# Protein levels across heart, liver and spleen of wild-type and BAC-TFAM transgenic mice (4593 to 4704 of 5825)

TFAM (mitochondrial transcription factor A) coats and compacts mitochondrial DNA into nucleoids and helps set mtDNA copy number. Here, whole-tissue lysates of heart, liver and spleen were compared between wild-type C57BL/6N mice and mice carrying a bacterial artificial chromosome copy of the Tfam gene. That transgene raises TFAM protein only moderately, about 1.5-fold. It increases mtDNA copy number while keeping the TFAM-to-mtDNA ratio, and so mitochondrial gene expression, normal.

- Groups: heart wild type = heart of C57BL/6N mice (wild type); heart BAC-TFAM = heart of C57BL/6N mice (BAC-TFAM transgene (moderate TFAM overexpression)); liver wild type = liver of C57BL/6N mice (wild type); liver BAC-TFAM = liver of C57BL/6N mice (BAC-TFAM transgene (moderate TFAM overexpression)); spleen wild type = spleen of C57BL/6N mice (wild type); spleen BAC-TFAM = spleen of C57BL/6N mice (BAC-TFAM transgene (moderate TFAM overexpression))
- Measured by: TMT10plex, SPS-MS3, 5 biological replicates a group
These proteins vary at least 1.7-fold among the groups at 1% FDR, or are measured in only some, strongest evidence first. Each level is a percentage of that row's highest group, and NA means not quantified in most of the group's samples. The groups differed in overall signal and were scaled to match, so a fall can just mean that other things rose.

- Haloacid dehalogenase-like hydrolase domain-containing 5 (Hdhd5); heart wild type = 59, heart BAC-TFAM = 55, liver wild type = 87, liver BAC-TFAM = 100, spleen wild type = 38, spleen BAC-TFAM = 38
- Cell death regulator Aven (Aven); heart wild type = 100, heart BAC-TFAM = 99, liver wild type = 63, liver BAC-TFAM = 57, spleen wild type = 47, spleen BAC-TFAM = 44
- Mapk-regulated corepressor-interacting protein 1 (Mcrip1); heart wild type = 35, heart BAC-TFAM = 38, liver wild type = 100, liver BAC-TFAM = 89, spleen wild type = 70, spleen BAC-TFAM = 61
- Exosome complex component CSL4 (Exosc1); heart wild type = NA, heart BAC-TFAM = NA, liver wild type = 37, liver BAC-TFAM = 38, spleen wild type = 87, spleen BAC-TFAM = 100
- Macrophage migration inhibitory factor (Mif); heart wild type = 100, heart BAC-TFAM = 81, liver wild type = 48, liver BAC-TFAM = 46, spleen wild type = 38, spleen BAC-TFAM = 39
- Small ribosomal subunit protein eS4 (Rps4x); heart wild type = 67, heart BAC-TFAM = 69, liver wild type = 100, liver BAC-TFAM = 96, spleen wild type = 42, spleen BAC-TFAM = 46
- Immunoglobulin kappa constant (Igkc); heart wild type = 100, heart BAC-TFAM = 84, liver wild type = 28, liver BAC-TFAM = 33, spleen wild type = 51, spleen BAC-TFAM = 62
- Mitogen-activated protein kinase kinase kinase 7 (Map3k7); heart wild type = 49, heart BAC-TFAM = 45, liver wild type = 34, liver BAC-TFAM = 35, spleen wild type = 100, spleen BAC-TFAM = 81
- V-type proton ATPase subunit D (Atp6v1d); heart wild type = 99, heart BAC-TFAM = 100, liver wild type = 82, liver BAC-TFAM = 85, spleen wild type = 48, spleen BAC-TFAM = 50
- RNA-binding protein FXR2 (Fxr2); heart wild type = 99, heart BAC-TFAM = 100, liver wild type = 54, liver BAC-TFAM = 53, spleen wild type = 53, spleen BAC-TFAM = 51
- Rho GTPase-activating protein 21 (Arhgap21); heart wild type = 88, heart BAC-TFAM = 94, liver wild type = 95, liver BAC-TFAM = 100, spleen wild type = 47, spleen BAC-TFAM = 53
- Septin-10 (Septin10); heart wild type = 42, heart BAC-TFAM = 42, liver wild type = 82, liver BAC-TFAM = 79, spleen wild type = 100, spleen BAC-TFAM = 99
- Ras-related protein Rab-14 (Rab14); heart wild type = 33, heart BAC-TFAM = 40, liver wild type = 56, liver BAC-TFAM = 59, spleen wild type = 100, spleen BAC-TFAM = 93
- GRB10-interacting GYF protein 1 (Gigyf1); heart wild type = 53, heart BAC-TFAM = 52, liver wild type = 45, liver BAC-TFAM = 45, spleen wild type = 100, spleen BAC-TFAM = 99
- FAS-associated factor 1 (Faf1); heart wild type = 91, heart BAC-TFAM = 100, liver wild type = 39, liver BAC-TFAM = 40, spleen wild type = 43, spleen BAC-TFAM = 43
- Coronin-1B (Coro1b); heart wild type = 37, heart BAC-TFAM = 30, liver wild type = 84, liver BAC-TFAM = 87, spleen wild type = 100, spleen BAC-TFAM = 82
- Tubulin-folding cofactor B (Tbcb); heart wild type = 95, heart BAC-TFAM = 92, liver wild type = 100, liver BAC-TFAM = 70, spleen wild type = 41, spleen BAC-TFAM = 43
- E3 ubiquitin-protein ligase RNF135 (Rnf135); heart wild type = NA, heart BAC-TFAM = NA, liver wild type = 100, liver BAC-TFAM = 96, spleen wild type = 45, spleen BAC-TFAM = 48
- Tetratricopeptide repeat protein 28 (Ttc28); heart wild type = 36, heart BAC-TFAM = 39, liver wild type = NA, liver BAC-TFAM = NA, spleen wild type = 99, spleen BAC-TFAM = 100
- Histone acetyltransferase KAT8 (Kat8); heart wild type = NA, heart BAC-TFAM = NA, liver wild type = 43, liver BAC-TFAM = 45, spleen wild type = 97, spleen BAC-TFAM = 100
- Serine/threonine-protein phosphatase 5 (Ppp5c); heart wild type = 100, heart BAC-TFAM = 85, liver wild type = 53, liver BAC-TFAM = 62, spleen wild type = 43, spleen BAC-TFAM = 46
- Septin-4 (Septin4); heart wild type = 65, heart BAC-TFAM = 62, liver wild type = 41, liver BAC-TFAM = 52, spleen wild type = 96, spleen BAC-TFAM = 100
- Bcl-2 homologous antagonist/killer (Bak1); heart wild type = NA, heart BAC-TFAM = NA, liver wild type = 33, liver BAC-TFAM = 33, spleen wild type = 99, spleen BAC-TFAM = 100
- Endosome-associated-trafficking regulator 1 (Entr1); heart wild type = 34, heart BAC-TFAM = 34, liver wild type = 100, liver BAC-TFAM = 85, spleen wild type = 35, spleen BAC-TFAM = 34
- Protein CDV3 (Cdv3); heart wild type = 84, heart BAC-TFAM = 73, liver wild type = 100, liver BAC-TFAM = 96, spleen wild type = 43, spleen BAC-TFAM = 44
- RWD domain-containing protein 1 (Rwdd1); heart wild type = 96, heart BAC-TFAM = 100, liver wild type = 42, liver BAC-TFAM = 36, spleen wild type = 73, spleen BAC-TFAM = 88
- Palmitoyltransferase ZDHHC5 (Zdhhc5); heart wild type = 35, heart BAC-TFAM = 25, liver wild type = 100, liver BAC-TFAM = 72, spleen wild type = 81, spleen BAC-TFAM = 83
- PR domain zinc finger protein 10 (Prdm10); heart wild type = NA, heart BAC-TFAM = NA, liver wild type = 34, liver BAC-TFAM = 35, spleen wild type = 96, spleen BAC-TFAM = 100
- Tubulin-specific chaperone E (Tbce); heart wild type = 89, heart BAC-TFAM = 100, liver wild type = 43, liver BAC-TFAM = 53, spleen wild type = 40, spleen BAC-TFAM = 42
- Protein odr-4 homolog (Odr4); heart wild type = 39, heart BAC-TFAM = 40, liver wild type = 84, liver BAC-TFAM = 100, spleen wild type = 71, spleen BAC-TFAM = 76
- Non-receptor tyrosine-protein kinase TYK2 (Tyk2); heart wild type = NA, heart BAC-TFAM = NA, liver wild type = 38, liver BAC-TFAM = 36, spleen wild type = 100, spleen BAC-TFAM = 96
- V-type proton ATPase subunit C 1 (Atp6v1c1); heart wild type = 47, heart BAC-TFAM = 48, liver wild type = 41, liver BAC-TFAM = 45, spleen wild type = 95, spleen BAC-TFAM = 100
- BRCA1-associated protein (Brap); heart wild type = 53, heart BAC-TFAM = 55, liver wild type = 100, liver BAC-TFAM = 98, spleen wild type = 57, spleen BAC-TFAM = 60
- 5-phosphohydroxy-L-lysine phospho-lyase (Phykpl); heart wild type = 52, heart BAC-TFAM = 56, liver wild type = 36, liver BAC-TFAM = 40, spleen wild type = 98, spleen BAC-TFAM = 100
- Histone H1.0 (H1-0); heart wild type = 100, heart BAC-TFAM = 98, liver wild type = 80, liver BAC-TFAM = 75, spleen wild type = 42, spleen BAC-TFAM = 38
- Large ribosomal subunit protein uL30 (Rpl7); heart wild type = 51, heart BAC-TFAM = 53, liver wild type = 100, liver BAC-TFAM = 97, spleen wild type = 99, spleen BAC-TFAM = 89
- Collagen alpha-1(IV) chain (Col4a1); heart wild type = 91, heart BAC-TFAM = 100, liver wild type = 36, liver BAC-TFAM = 52, spleen wild type = 19, spleen BAC-TFAM = 20
- General vesicular transport factor p115 (Uso1); heart wild type = 38, heart BAC-TFAM = 44, liver wild type = 100, liver BAC-TFAM = 96, spleen wild type = 36, spleen BAC-TFAM = 41
- Ppfia1 protein (Ppfia1); heart wild type = 47, heart BAC-TFAM = 52, liver wild type = 90, liver BAC-TFAM = 83, spleen wild type = 100, spleen BAC-TFAM = 93
- Calcium/calmodulin-dependent protein kinase II inhibitor 1 (Camk2n1/Camk2n2); heart wild type = NA, heart BAC-TFAM = NA, liver wild type = 100, liver BAC-TFAM = 87, spleen wild type = 38, spleen BAC-TFAM = 38
- Eukaryotic translation initiation factor 2 subunit 3, X-linked (Eif2s3x); heart wild type = 52, heart BAC-TFAM = 44, liver wild type = 100, liver BAC-TFAM = 81, spleen wild type = 89, spleen BAC-TFAM = 96
- Phosphatidylinositol-3-phosphatase SAC1 (Sacm1l); heart wild type = 53, heart BAC-TFAM = 64, liver wild type = 100, liver BAC-TFAM = 95, spleen wild type = 31, spleen BAC-TFAM = 29
- Regulator of nonsense transcripts 2 (Upf2); heart wild type = 76, heart BAC-TFAM = 100, liver wild type = 80, liver BAC-TFAM = 76, spleen wild type = 44, spleen BAC-TFAM = 50
- Peptidyl-prolyl cis-trans isomerase FKBP2 (Fkbp2); heart wild type = 46, heart BAC-TFAM = 44, liver wild type = 99, liver BAC-TFAM = 100, spleen wild type = 44, spleen BAC-TFAM = 44
- Small vasohibin-binding protein (Svbp); heart wild type = 100, heart BAC-TFAM = 97, liver wild type = 73, liver BAC-TFAM = 79, spleen wild type = 39, spleen BAC-TFAM = 39
- Pleckstrin homology domain-containing family M member 1 (Plekhm1); heart wild type = 27, heart BAC-TFAM = 29, liver wild type = 57, liver BAC-TFAM = 48, spleen wild type = 100, spleen BAC-TFAM = 91
- Immunoglobulin heavy variable 1-82 (Ighv1-82); heart wild type = 16, heart BAC-TFAM = 22, liver wild type = 25, liver BAC-TFAM = 38, spleen wild type = 59, spleen BAC-TFAM = 100
- PWWP domain-containing DNA repair factor 3A (Pwwp3a); heart wild type = 45, heart BAC-TFAM = 42, liver wild type = NA, liver BAC-TFAM = NA, spleen wild type = 97, spleen BAC-TFAM = 100
- Vesicle transport protein SEC20 (Bnip1); heart wild type = 45, heart BAC-TFAM = 44, liver wild type = 100, liver BAC-TFAM = 97, spleen wild type = 48, spleen BAC-TFAM = 50
- Succinate dehydrogenase assembly factor 3, mitochondrial (Sdhaf3); heart wild type = 100, heart BAC-TFAM = 100, liver wild type = 31, liver BAC-TFAM = 28, spleen wild type = NA, spleen BAC-TFAM = NA
- Erlin-1 (Erlin1); heart wild type = NA, heart BAC-TFAM = NA, liver wild type = 29, liver BAC-TFAM = 36, spleen wild type = 100, spleen BAC-TFAM = 100
- N-acetyl-D-glucosamine kinase (Nagk); heart wild type = 62, heart BAC-TFAM = 77, liver wild type = 30, liver BAC-TFAM = 45, spleen wild type = 87, spleen BAC-TFAM = 100
- TSC22 domain family protein 1 (Tsc22d1); heart wild type = 99, heart BAC-TFAM = 100, liver wild type = 31, liver BAC-TFAM = 30, spleen wild type = 77, spleen BAC-TFAM = 78
- Zinc finger SWIM domain-containing protein 8 (Zswim8); heart wild type = 49, heart BAC-TFAM = 38, liver wild type = 29, liver BAC-TFAM = 32, spleen wild type = 82, spleen BAC-TFAM = 100
- Serine/threonine-protein phosphatase PGAM5, mitochondrial (Pgam5); heart wild type = 81, heart BAC-TFAM = 91, liver wild type = 49, liver BAC-TFAM = 47, spleen wild type = 99, spleen BAC-TFAM = 100
- Complement factor H-related 4 (Cfhr4); heart wild type = 100, heart BAC-TFAM = 86, liver wild type = 89, liver BAC-TFAM = 93, spleen wild type = 33, spleen BAC-TFAM = 36
- N-alpha-acetyltransferase 25, NatB auxiliary subunit (Naa25); heart wild type = 93, heart BAC-TFAM = 100, liver wild type = 33, liver BAC-TFAM = 36, spleen wild type = NA, spleen BAC-TFAM = NA
- Matrix-remodeling-associated protein 7 (Mxra7); heart wild type = 33, heart BAC-TFAM = 44, liver wild type = NA, liver BAC-TFAM = NA, spleen wild type = 100, spleen BAC-TFAM = 86
- Fibroleukin (Fgl2); heart wild type = 100, heart BAC-TFAM = 99, liver wild type = NA, liver BAC-TFAM = NA, spleen wild type = 40, spleen BAC-TFAM = 38
- Tyrosine-protein phosphatase non-receptor type 23 (Ptpn23); heart wild type = 55, heart BAC-TFAM = 51, liver wild type = 100, liver BAC-TFAM = 97, spleen wild type = 73, spleen BAC-TFAM = 77
- F-actin-uncapping protein LRRC16A (Carmil1); heart wild type = 93, heart BAC-TFAM = 100, liver wild type = NA, liver BAC-TFAM = NA, spleen wild type = 44, spleen BAC-TFAM = 44
- DNA-dependent protein kinase catalytic subunit (Prkdc); heart wild type = NA, heart BAC-TFAM = NA, liver wild type = 34, liver BAC-TFAM = 32, spleen wild type = 100, spleen BAC-TFAM = 97
- Cysteine dioxygenase type 1 (Cdo1); heart wild type = 22, heart BAC-TFAM = 21, liver wild type = 95, liver BAC-TFAM = 100, spleen wild type = 51, spleen BAC-TFAM = 48
- Small ribosomal subunit protein eS25 (Rps25); heart wild type = 34, heart BAC-TFAM = 37, liver wild type = 100, liver BAC-TFAM = 76, spleen wild type = 42, spleen BAC-TFAM = 31
- Receptor-interacting serine/threonine-protein kinase 1 (Ripk1); heart wild type = NA, heart BAC-TFAM = NA, liver wild type = 52, liver BAC-TFAM = 48, spleen wild type = 100, spleen BAC-TFAM = 96
- Protein MAK16 homolog (Mak16); heart wild type = NA, heart BAC-TFAM = NA, liver wild type = 42, liver BAC-TFAM = 36, spleen wild type = 95, spleen BAC-TFAM = 100
- Cyclin-dependent kinase 6 (Cdk6); heart wild type = 31, heart BAC-TFAM = 34, liver wild type = 89, liver BAC-TFAM = 100, spleen wild type = 80, spleen BAC-TFAM = 78
- Calcium/calmodulin-dependent protein kinase type II subunit alpha (Camk2a); heart wild type = 97, heart BAC-TFAM = 100, liver wild type = NA, liver BAC-TFAM = NA, spleen wild type = 37, spleen BAC-TFAM = 39
- Metalloreductase STEAP4 (Steap4); heart wild type = 28, heart BAC-TFAM = 32, liver wild type = 93, liver BAC-TFAM = 100, spleen wild type = NA, spleen BAC-TFAM = NA
- Serum paraoxonase/arylesterase 2 (Pon2); heart wild type = 35, heart BAC-TFAM = 36, liver wild type = 79, liver BAC-TFAM = 100, spleen wild type = 62, spleen BAC-TFAM = 64
- Ubiquitin carboxyl-terminal hydrolase 4 (Usp4); heart wild type = 36, heart BAC-TFAM = 48, liver wild type = 62, liver BAC-TFAM = 77, spleen wild type = 99, spleen BAC-TFAM = 100
- Glutathione S-transferase theta-1 (Gstt1); heart wild type = 32, heart BAC-TFAM = 30, liver wild type = 68, liver BAC-TFAM = 100, spleen wild type = 35, spleen BAC-TFAM = 33
- SAP domain-containing ribonucleoprotein (Sarnp); heart wild type = 37, heart BAC-TFAM = 38, liver wild type = 75, liver BAC-TFAM = 75, spleen wild type = 100, spleen BAC-TFAM = 88
- COP9 signalosome complex subunit 2 (Cops2); heart wild type = 75, heart BAC-TFAM = 100, liver wild type = 43, liver BAC-TFAM = 53, spleen wild type = 32, spleen BAC-TFAM = 33
- Pre-mRNA-splicing factor ISY1 homolog (Isy1); heart wild type = 44, heart BAC-TFAM = 46, liver wild type = 73, liver BAC-TFAM = 75, spleen wild type = 100, spleen BAC-TFAM = 99
- UV excision repair protein RAD23 homolog A (Rad23a); heart wild type = 89, heart BAC-TFAM = 100, liver wild type = 46, liver BAC-TFAM = 51, spleen wild type = 25, spleen BAC-TFAM = 24
- Peroxisomal coenzyme A diphosphatase NUDT7 (Nudt7); heart wild type = 25, heart BAC-TFAM = 31, liver wild type = 100, liver BAC-TFAM = 91, spleen wild type = NA, spleen BAC-TFAM = NA
- Serine/threonine-protein kinase PAK 2 (Pak2); heart wild type = 43, heart BAC-TFAM = 42, liver wild type = 60, liver BAC-TFAM = 53, spleen wild type = 100, spleen BAC-TFAM = 86
- Calcium-binding protein 39 (Cab39); heart wild type = 37, heart BAC-TFAM = 56, liver wild type = 100, liver BAC-TFAM = 93, spleen wild type = 32, spleen BAC-TFAM = 34
- Disks large homolog 3 (Dlg3); heart wild type = NA, heart BAC-TFAM = NA, liver wild type = 98, liver BAC-TFAM = 100, spleen wild type = 47, spleen BAC-TFAM = 44
- Large ribosomal subunit protein P2 (Rplp2); heart wild type = 70, heart BAC-TFAM = 74, liver wild type = 100, liver BAC-TFAM = 96, spleen wild type = 46, spleen BAC-TFAM = 53
- Mitochondrial import receptor subunit TOM70 (Tomm70); heart wild type = 60, heart BAC-TFAM = 65, liver wild type = 100, liver BAC-TFAM = 95, spleen wild type = 44, spleen BAC-TFAM = 43
- Osteoclast-stimulating factor 1 (Ostf1); heart wild type = 40, heart BAC-TFAM = 40, liver wild type = 66, liver BAC-TFAM = 72, spleen wild type = 75, spleen BAC-TFAM = 100
- Probable ATP-dependent RNA helicase DDX5 (Ddx5); heart wild type = 48, heart BAC-TFAM = 53, liver wild type = 64, liver BAC-TFAM = 65, spleen wild type = 100, spleen BAC-TFAM = 96
- Scaffold attachment factor B2 (Safb2); heart wild type = 47, heart BAC-TFAM = 45, liver wild type = 87, liver BAC-TFAM = 85, spleen wild type = 96, spleen BAC-TFAM = 100
- Transmembrane and coiled-coil domain protein 3 (Tmcc3); heart wild type = 28, heart BAC-TFAM = 23, liver wild type = 39, liver BAC-TFAM = 29, spleen wild type = 100, spleen BAC-TFAM = 91
- Vacuolar protein sorting-associated protein 52 homolog (Vps52); heart wild type = 79, heart BAC-TFAM = 100, liver wild type = 49, liver BAC-TFAM = 48, spleen wild type = 35, spleen BAC-TFAM = 35
- Small ribosomal subunit protein eS1 (Rps3a); heart wild type = 82, heart BAC-TFAM = 76, liver wild type = 100, liver BAC-TFAM = 87, spleen wild type = 46, spleen BAC-TFAM = 46
- Serine/arginine repetitive matrix protein 2 (Srrm2); heart wild type = 46, heart BAC-TFAM = 47, liver wild type = 67, liver BAC-TFAM = 59, spleen wild type = 100, spleen BAC-TFAM = 95
- Small ribosomal subunit protein eS10 (Rps10); heart wild type = 47, heart BAC-TFAM = 47, liver wild type = 41, liver BAC-TFAM = 34, spleen wild type = 100, spleen BAC-TFAM = 92
- Dual specificity protein phosphatase 3 (Dusp3); heart wild type = 99, heart BAC-TFAM = 100, liver wild type = 41, liver BAC-TFAM = 44, spleen wild type = 46, spleen BAC-TFAM = 40
- CDK5 regulatory subunit-associated protein 3 (Cdk5rap3); heart wild type = 46, heart BAC-TFAM = 46, liver wild type = 92, liver BAC-TFAM = 100, spleen wild type = 53, spleen BAC-TFAM = 46
- Transcription factor ETV6 (Etv6); heart wild type = NA, heart BAC-TFAM = NA, liver wild type = 37, liver BAC-TFAM = 44, spleen wild type = 91, spleen BAC-TFAM = 100
- Prolyl 4-hydroxylase subunit alpha-1 (P4ha1); heart wild type = 88, heart BAC-TFAM = 100, liver wild type = 56, liver BAC-TFAM = 53, spleen wild type = 44, spleen BAC-TFAM = 44
- Inhibitor of carbonic anhydrase (Inhca); heart wild type = 100, heart BAC-TFAM = 80, liver wild type = 71, liver BAC-TFAM = 86, spleen wild type = 45, spleen BAC-TFAM = 43
- Clathrin light chain A (Clta); heart wild type = 50, heart BAC-TFAM = 48, liver wild type = 95, liver BAC-TFAM = 90, spleen wild type = 100, spleen BAC-TFAM = 86
- Eukaryotic translation initiation factor 5 (Eif5); heart wild type = 50, heart BAC-TFAM = 49, liver wild type = 100, liver BAC-TFAM = 92, spleen wild type = 92, spleen BAC-TFAM = 83
- Protein ZNRD2 (Znrd2); heart wild type = 100, heart BAC-TFAM = 84, liver wild type = 82, liver BAC-TFAM = 85, spleen wild type = 41, spleen BAC-TFAM = 47
- CCR4-NOT transcription complex subunit 10 (Cnot10); heart wild type = 60, heart BAC-TFAM = 64, liver wild type = 36, liver BAC-TFAM = 38, spleen wild type = 94, spleen BAC-TFAM = 100
- Nonsense-mediated mRNA decay factor SMG8 (Smg8); heart wild type = NA, heart BAC-TFAM = NA, liver wild type = 34, liver BAC-TFAM = 33, spleen wild type = 89, spleen BAC-TFAM = 100
- Signal transducing adapter molecule 2 (Stam2); heart wild type = 47, heart BAC-TFAM = 48, liver wild type = 46, liver BAC-TFAM = 48, spleen wild type = 100, spleen BAC-TFAM = 98
- Large ribosomal subunit protein uL16 (Rpl10/Rpl10l); heart wild type = 47, heart BAC-TFAM = 44, liver wild type = 88, liver BAC-TFAM = 84, spleen wild type = 100, spleen BAC-TFAM = 91
- CCR4-NOT transcription complex subunit 11 (Cnot11); heart wild type = NA, heart BAC-TFAM = NA, liver wild type = 93, liver BAC-TFAM = 100, spleen wild type = 33, spleen BAC-TFAM = 36
- Zinc finger CCCH type containing 7 A (Zc3h7a); heart wild type = NA, heart BAC-TFAM = NA, liver wild type = 32, liver BAC-TFAM = 36, spleen wild type = 100, spleen BAC-TFAM = 99
- Mediator of RNA polymerase II transcription subunit 12 (Med12); heart wild type = NA, heart BAC-TFAM = NA, liver wild type = 35, liver BAC-TFAM = 35, spleen wild type = 100, spleen BAC-TFAM = 97
- Serine-threonine kinase receptor-associated protein (Strap); heart wild type = 88, heart BAC-TFAM = 100, liver wild type = 60, liver BAC-TFAM = 62, spleen wild type = 42, spleen BAC-TFAM = 41
- Protein moonraker (Kiaa0753); heart wild type = NA, heart BAC-TFAM = NA, liver wild type = 100, liver BAC-TFAM = 92, spleen wild type = 31, spleen BAC-TFAM = 36
- Tyrosine-protein kinase ABL1 (Abl1); heart wild type = NA, heart BAC-TFAM = NA, liver wild type = 46, liver BAC-TFAM = 47, spleen wild type = 100, spleen BAC-TFAM = 95
- Choline/ethanolamine kinase (Chkb); heart wild type = NA, heart BAC-TFAM = NA, liver wild type = 100, liver BAC-TFAM = 96, spleen wild type = 35, spleen BAC-TFAM = 38
- Syntenin-1 (Sdcbp); heart wild type = 34, heart BAC-TFAM = 31, liver wild type = NA, liver BAC-TFAM = NA, spleen wild type = 100, spleen BAC-TFAM = 86
- Importin-7 (Ipo7); heart wild type = 77, heart BAC-TFAM = 81, liver wild type = 100, liver BAC-TFAM = 93, spleen wild type = 49, spleen BAC-TFAM = 48
- Tensin-2 (Tns2); heart wild type = 99, heart BAC-TFAM = 100, liver wild type = 52, liver BAC-TFAM = 52, spleen wild type = 75, spleen BAC-TFAM = 78